## Rhizobium laguerreae V31 bacteroid proteins in vetch and pea root nodules under irrigation and drought (rows 1–134 of 269)

Bacteroids, the differentiated nitrogen-fixing form of rhizobia inside root nodules, were purified on a Percoll gradient from nodules of Vicia sativa (vetch) and Pisum sativum (pea). Both hosts were inoculated with the same Rhizobium laguerreae strain, V31, a member of the R. leguminosarum group, and were grown either well watered or under drought before harvest 33 days after inoculation. Both legumes belong to the inverted-repeat-lacking clade, which makes nodule-specific cysteine-rich peptides that push bacteroids into terminal differentiation. Proteins were matched against the strain's own protein set, with a separate search for NCR peptides, so these profiles compare the symbiont's own proteins across host and water regime.

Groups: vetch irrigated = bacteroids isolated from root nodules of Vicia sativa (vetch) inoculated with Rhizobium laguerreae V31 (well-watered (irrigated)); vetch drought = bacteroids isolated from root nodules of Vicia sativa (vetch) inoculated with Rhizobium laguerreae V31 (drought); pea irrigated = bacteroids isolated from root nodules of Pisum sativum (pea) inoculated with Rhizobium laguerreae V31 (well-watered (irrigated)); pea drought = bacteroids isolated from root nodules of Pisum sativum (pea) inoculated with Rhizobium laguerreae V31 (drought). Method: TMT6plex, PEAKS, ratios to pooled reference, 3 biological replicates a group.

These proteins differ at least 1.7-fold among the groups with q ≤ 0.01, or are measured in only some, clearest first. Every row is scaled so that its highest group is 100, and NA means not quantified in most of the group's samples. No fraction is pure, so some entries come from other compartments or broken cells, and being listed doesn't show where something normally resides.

Gene or accession	Protein name	vetch irrigated	vetch drought	pea irrigated	pea drought
S2V31_1793_contig_12_chr	Succinate-semialdehyde_dehydrogenase_NAD_P_EC_1.2.1.16_01	24	23	99	100
S2V31_5485_contig_34_P1	hypothetical_protein_1560	14	14	100	96
S2V31_5496_contig_34_P1	hypothetical_protein_1563	87	100	21	26
S2V31_4780_contig_7_chr	Sarcosine_oxidase_gamma_subunit_EC_1.5.3.1_01	98	100	26	25
S2V31_5544_contig_34_P1	hypothetical_protein_1585	24	26	100	84
S2V31_2370_contig_2_chr	Mll0665_protein	100	27	43	28
S2V31_4781_contig_7_chr	Sarcosine_oxidase_alpha_subunit_EC_1.5.3.1_01	82	100	27	29
S2V31_3421_contig_39_chr	Aconitate_hydratase_EC_4.2.1.3	32	28	100	87
S2V31_0947_contig_1_chr	ATP-dependent_Clp_protease_ATP-binding_subunit_ClpX	100	96	35	29
S2V31_0493_contig_1_chr	Betaine_aldehyde_dehydrogenase_EC_1.2.1.8	90	100	35	33
S2V31_2684_contig_25_chr	Alpha-aminoadipate_aminotransferase_EC_2.6.1.39_Leucine_transaminase_EC_2.6.1.6_Valine_transaminase	33	36	100	99
S2V31_5495_contig_34_P1	NADP-specific_glutamate_dehydrogenase_EC_1.4.1.4	100	99	22	22
S2V31_3635_contig_5_chr	Ribosomal_silencing_factor_RsfA	100	96	35	33
S2V31_2301_contig_2_chr	2_5-dioxovalerate_dehydrogenase_EC_1.2.1.26_01	31	34	100	89
S2V31_2601_contig_2_chr	Universal_stress_protein_UspA_and_related_nucleotide-binding_proteins_02	36	26	100	93
S2V31_5571_contig_34_P1	hypothetical_protein_1600	34	37	87	100
S2V31_2551_contig_2_chr	Alkyl_hydroperoxide_reductase_subunit_C-like_protein_01	25	24	100	81
S2V31_7784_contig_42_P5	Alkyl_hydroperoxide_reductase_subunit_C-like_protein_02	25	24	100	81
S2V31_5572_contig_34_P1	hypothetical_protein_1601	29	28	100	81
S2V31_2032_contig_14_chr	Hydroxymethylpyrimidine_ABC_transporter_substrate-binding_component_01	65	100	29	33
S2V31_2070_contig_14_chr	Succinate_dehydrogenase_iron-sulfur_protein_EC_1.3.5.1	84	100	36	43
S2V31_1922_contig_14_chr	Protein_translocase_subunit_SecA	98	100	37	33
S2V31_4512_contig_6_chr	Peptidyl-prolyl_cis-trans_isomerase_PpiD_EC_5.2.1.8	37	32	98	100
S2V31_1719_contig_12_chr	NADH_pyrophosphatase_EC_3.6.1.22_decaps_5_-NAD_modified_RNA	41	35	100	92
S2V31_0492_contig_1_chr	Choline_dehydrogenase_EC_1.1.99.1_02	89	100	37	41
S2V31_4054_contig_6_chr	Iron_utilization_protein	35	27	100	86
S2V31_0888_contig_1_chr	Pyrophosphate-energized_proton_pump_EC_3.6.1.1	89	100	38	38
S2V31_0050_contig_1_chr	Heat_shock_protein_10_kDa_family_chaperone_GroES_01	45	26	100	69
S2V31_5526_contig_34_P1	4Fe-4S_ferredoxin_nitrogenase-associated	29	41	99	100
S2V31_3590_contig_5_chr	Putative_reductase_02	43	37	100	82
S2V31_3467_contig_43_chr	Dihydroxy-acid_dehydratase_EC_4.2.1.9_02	40	41	100	94
S2V31_4784_contig_7_chr	Sarcosine_oxidase_beta_subunit_EC_1.5.3.1_01	84	100	38	39
S2V31_4421_contig_6_chr	Iron-sulfur_cluster_assembly_ATPase_protein_SufC	42	37	100	93
S2V31_0853_contig_1_chr	Phosphoribosylformylglycinamidine_cyclo-ligase_EC_6.3.3.1	42	39	100	95
S2V31_1297_contig_12_chr	Fructokinase_EC_2.7.1.4_01	41	37	100	85
S2V31_1249_contig_12_chr	N-acetylornithine_aminotransferase_EC_2.6.1.11	42	40	100	86
S2V31_4606_contig_7_chr	D-3-phosphoglycerate_dehydrogenase_EC_1.1.1.95_03	43	37	100	95
S2V31_0139_contig_1_chr	Benzoate_1_2-dioxygenase_EC_1.14.12.10	40	41	94	100
S2V31_0843_contig_1_chr	25_kDa_outer-membrane_immunogenic_protein_precursor	96	100	34	50
S2V31_4544_contig_6_chr	hypothetical_protein_1310	44	45	100	100
S2V31_1808_contig_12_chr	Oxidoreductase_family_protein_01	44	42	100	99
S2V31_0807_contig_1_chr	FIG003573_hypothetical_protein	86	100	42	44
S2V31_4005_contig_6_chr	Non-heme_chloroperoxidase_EC_1.11.1.10_02	43	40	100	95
S2V31_7007_contig_26_P4	Glutathione-independent_formaldehyde_dehydrogenase_EC_1.2.1.46	100	95	47	45
S2V31_0245_contig_1_chr	Periplasmic_thiol_disulfide_interchange_protein_DsbA	32	39	79	100
S2V31_4607_contig_7_chr	Phosphoserine_aminotransferase_EC_2.6.1.52	45	37	100	84
S2V31_2605_contig_2_chr	Ribonucleotide_reductase_of_class_II_coenzyme_B12-dependent_EC_1.17.4.1	80	100	46	43
S2V31_4423_contig_6_chr	Cysteine_desulfurase_EC_2.8.1.7_SufS	44	42	100	88
S2V31_1201_contig_12_chr	Enoyl-CoA_hydratase_isoleucine_degradation_EC_4.2.1.17_3-hydroxyacyl-CoA_dehydrogenase_EC_1.1.1.35_3-hydroxybutyryl-CoA_epimerase_EC_5.1.2.3	88	100	47	49
S2V31_0498_contig_1_chr	Quinone_oxidoreductase_EC_1.6.5.5_01	44	43	100	95
S2V31_1002_contig_1_chr	Ribonuclease_E_EC_3.1.26.12	86	100	47	45
S2V31_4655_contig_7_chr	Transketolase_EC_2.2.1.1	51	41	100	92
S2V31_3512_contig_49_chr	Translation_elongation_factor_G	56	42	100	84
S2V31_5776_contig_4_P1	16_kDa_heat_shock_protein_A_02	68	100	41	42
S2V31_5527_contig_34_P1	Aspartate-semialdehyde_dehydrogenase_EC_1.2.1.11_02	46	49	100	100
S2V31_3583_contig_5_chr	E_-4-hydroxy-3-methylbut-2-enyl-diphosphate_synthase_flavodoxin_EC_1.17.7.3	50	42	100	91
S2V31_2509_contig_2_chr	Arginyl-tRNA_synthetase_EC_6.1.1.19	50	41	100	87
S2V31_3070_contig_3_chr	Uricase_urate_oxidase_EC_1.7.3.3	49	48	100	100
S2V31_2065_contig_14_chr	Succinyl-CoA_ligase_ADP-forming_alpha_chain_EC_6.2.1.5	47	38	100	83
S2V31_2335_contig_2_chr	Dihydrolipoamide_acetyltransferase_component_of_pyruvate_dehydrogenase_complex_EC_2.3.1.12	93	100	47	47
S2V31_4925_contig_15_P1	Heat_shock_protein_60_kDa_family_chaperone_GroEL_03	48	58	88	100
S2V31_2332_contig_2_chr	Dihydrolipoamide_dehydrogenase_of_pyruvate_dehydrogenase_complex_EC_1.8.1.4	84	100	49	47
S2V31_5232_contig_16_P1	ABC_transporter_substrate-binding_protein_cluster_1_maltose_g3p_polyamine_iron_21	99	100	47	60
S2V31_1295_contig_12_chr	Glucose-6-phosphate_isomerase_EC_5.3.1.9	45	44	100	91
S2V31_4857_contig_7_chr	Transaldolase_EC_2.2.1.2	39	37	100	82
S2V31_2356_contig_2_chr	Translation_elongation_factor_Ts	55	44	100	86
S2V31_2749_contig_27_chr	HflK_protein	88	100	45	53
S2V31_2686_contig_25_chr	Branched-chain_amino_acid_aminotransferase_EC_2.6.1.42_02	50	43	100	82
S2V31_2480_contig_2_chr	Soluble_pyridine_nucleotide_transhydrogenase_EC_1.6.1.1	91	100	49	50
S2V31_4439_contig_6_chr	Chaperone_required_for_the_assembly_of_the_mitochondrial_F1-ATPase	56	49	100	94
S2V31_4760_contig_7_chr	Tripartite_tricarboxylate_transporter_TctC_family_02	39	50	73	100
S2V31_3399_contig_39_chr	Methylglyoxal_reductase_dihydroxyacetone_producing_2_5-didehydrogluconate_reductase_2-dehydro-D-gluconate-forming_EC_1.1.1.274	40	39	100	87
S2V31_2059_contig_14_chr	Oxidoreductase_short-chain_dehydrogenase_reductase_family_13	49	45	100	100
S2V31_0170_contig_1_chr	3_4-dihydroxy-2-butanone_4-phosphate_synthase_EC_4.1.99.12_GTP_cyclohydrolase_II_EC_3.5.4.25	50	43	100	83
S2V31_4733_contig_7_chr	UTP--glucose-1-phosphate_uridylyltransferase_EC_2.7.7.9	53	42	100	89
S2V31_3655_contig_5_chr	Uncharacterized_MFS-type_transporter_23	84	100	37	39
S2V31_3034_contig_3_chr	UPF0070_protein_YfgM	40	32	76	100
S2V31_4420_contig_6_chr	Iron-sulfur_cluster_assembly_protein_SufB	51	49	100	96
S2V31_4352_contig_6_chr	Amino_acid_regulated_cytosolic_protein	88	100	43	52
S2V31_4656_contig_7_chr	NADP-dependent_glyceraldehyde-3-phosphate_dehydrogenase_EC_1.2.1.13_NAD-dependent_glyceraldehyde-3-phosphate_dehydrogenase_EC_1.2.1.12	47	49	100	90
S2V31_0834_contig_1_chr	Nucleoside_diphosphate_kinase_EC_2.7.4.6	54	35	100	80
S2V31_3008_contig_3_chr	Choline_binding_ABC_transport_system_ATP-binding_protein_ChoV	90	100	35	39
S2V31_4541_contig_6_chr	hypothetical_protein_1307	44	51	100	98
S2V31_1247_contig_12_chr	33_kDa_chaperonin_HslO	54	51	100	93
S2V31_2472_contig_2_chr	MBL-fold_metallo-hydrolase_superfamily_04	46	40	100	91
S2V31_3489_contig_43_chr	LSU_ribosomal_protein_L29p_L35e	100	78	44	52
S2V31_3494_contig_43_chr	LSU_ribosomal_protein_L2p_L8e	99	100	54	49
S2V31_5910_contig_40_P1	Small_heat_shock_protein_04	41	51	93	100
S2V31_3566_contig_5_chr	4Fe-4S_dicluster_fused_with_DUF3470	54	36	100	84
S2V31_0972_contig_1_chr	NADH-ubiquinone_oxidoreductase_chain_L_EC_1.6.5.3	89	100	49	50
S2V31_3263_contig_3_chr	gamma-aminobutyric_acid_ABC_transporter_ATP-binding_protein_1	92	100	49	55
S2V31_2066_contig_14_chr	Succinyl-CoA_ligase_ADP-forming_beta_chain_EC_6.2.1.5	50	42	100	79
S2V31_7480_contig_22_P5	Glycerol_ABC_transporter_substrate-binding_protein_GlpV	87	100	50	63
S2V31_3260_contig_3_chr	gamma-aminobutyric_acid_ABC_transporter_substrate-binding_protein	95	100	48	64
S2V31_4494_contig_6_chr	CTP_synthase_EC_6.3.4.2	56	50	100	96
S2V31_2914_contig_3_chr	Aspartate_aminotransferase_EC_2.6.1.1_02	52	43	100	79
S2V31_3492_contig_43_chr	LSU_ribosomal_protein_L22p_L17e	100	98	48	48
S2V31_1305_contig_12_chr	Dihydroorotase_EC_3.5.2.3_02	54	48	100	90
S2V31_1799_contig_12_chr	Maltose_maltodextrin_transport_ATP-binding_protein_MalK_EC_3.6.3.19_01	99	100	44	48
S2V31_1571_contig_12_chr	LSU_ribosomal_protein_L20p	100	92	49	50
S2V31_5488_contig_34_P1	Nitrogenase_molybdenum-iron_-specific_transcriptional_regulator_NifA	100	94	53	57
S2V31_1337_contig_12_chr	Aldo_keto_reductase_02	54	48	100	92
S2V31_0810_contig_1_chr	Tas_protein_an_NADP_H_-dependent_aldo-keto_reductase	58	45	100	89
S2V31_6802_contig_8_P3	ABC_transporter_substrate-binding_protein_cluster_3_basic_aa_glutamine_opines_08	100	89	49	64
S2V31_6307_contig_8_P2	ABC_transporter_substrate-binding_protein_cluster_3_basic_aa_glutamine_opines_07	100	89	49	64
S2V31_2122_contig_17_chr	Aldehyde_dehydrogenase_EC_1.2.1.3_01	48	56	100	97
S2V31_2715_contig_25_chr	Pyridoxine_5_-phosphate_synthase_EC_2.6.99.2	50	61	82	100
S2V31_3497_contig_43_chr	LSU_ribosomal_protein_L3p_L3e	100	96	54	51
S2V31_4514_contig_6_chr	hypothetical_protein_1296	45	72	67	100
S2V31_3487_contig_43_chr	LSU_ribosomal_protein_L14p_L23e	100	86	46	49
S2V31_3478_contig_43_chr	LSU_ribosomal_protein_L15p_L27Ae	100	92	51	49
S2V31_2502_contig_2_chr	Twin-arginine_translocation_protein_TatC	100	100	51	51
S2V31_0928_contig_1_chr	N-acetyl-gamma-glutamyl-phosphate_reductase_EC_1.2.1.38	52	48	100	87
S2V31_2101_contig_14_chr	GTP-binding_protein_TypA_BipA	50	42	100	78
S2V31_3471_contig_43_chr	LSU_ribosomal_protein_L17p	99	100	52	52
S2V31_4424_contig_6_chr	PaaD-like_protein_DUF59_involved_in_Fe-S_cluster_assembly	51	41	100	77
S2V31_4406_contig_6_chr	ATP-dependent_RNA_helicase_Atu1833	100	97	57	50
S2V31_5533_contig_34_P1	Type_cbb3_cytochrome_oxidase_biogenesis_protein_CcoH	53	42	93	100
S2V31_3033_contig_3_chr	GTP-binding_protein_EngA	50	51	94	100
S2V31_3264_contig_3_chr	gamma-aminobutyric_acid_ABC_transporter_permease_protein_2	88	100	53	53
S2V31_5725_contig_4_P1	Periplasmic_aromatic_aldehyde_oxidoreductase_FAD_binding_subunit_YagS_01	96	100	46	48
S2V31_2368_contig_2_chr	ATP-dependent_Clp_protease_ATP-binding_subunit_ClpA	100	80	62	52
S2V31_3262_contig_3_chr	gamma-aminobutyric_acid_ABC_transporter_ATP-binding_protein_2	96	100	50	55
S2V31_0570_contig_1_chr	Superoxide_dismutase_Mn_EC_1.15.1.1	48	37	100	79
S2V31_3694_contig_5_chr	Tim44-like_domain_protein	100	100	51	53
S2V31_5275_contig_16_P1	Glycine_betaine_L-proline_transport_substrate-binding_protein_ProX_TC_3.A.1.12.1_03	90	100	46	59
S2V31_0979_contig_1_chr	Prolyl-tRNA_synthetase_EC_6.1.1.15_bacterial_type	53	48	100	89
S2V31_3444_contig_39_chr	Argininosuccinate_synthase_EC_6.3.4.5_01	56	53	100	95
S2V31_0110_contig_1_chr	macromolecule_metabolism_macromolecule_degradation_degradation_of_proteins_peptides_glycopeptides_01	95	100	55	63
S2V31_0976_contig_1_chr	Ribonuclease_J_endonuclease_and_5_exonuclease	92	100	55	56
S2V31_0175_contig_1_chr	Enoyl-_acyl-carrier-protein_reductase_NADH_EC_1.3.1.9_01	61	56	100	95
S2V31_2613_contig_2_chr	Homogentisate_1_2-dioxygenase_EC_1.13.11.5_01	75	100	49	55
S2V31_2102_contig_14_chr	Dipeptidyl_carboxypeptidase_Dcp_EC_3.4.15.5	58	53	97	100
S2V31_1390_contig_12_chr	macromolecule_metabolism_macromolecule_degradation_degradation_of_proteins_peptides_glycopeptides_03	93	100	52	63

Host species separates these proteins much more than watering does. Choline dehydrogenase, betaine aldehyde dehydrogenase and the sarcosine oxidase subunits, which break down choline and glycine betaine, run higher in vetch bacteroids, along with the plasmid-encoded NADP-specific glutamate dehydrogenase. Pea bacteroids carry more succinate-semialdehyde dehydrogenase, aconitase, 2,5-dioxovalerate dehydrogenase and alkyl hydroperoxide reductase-like proteins.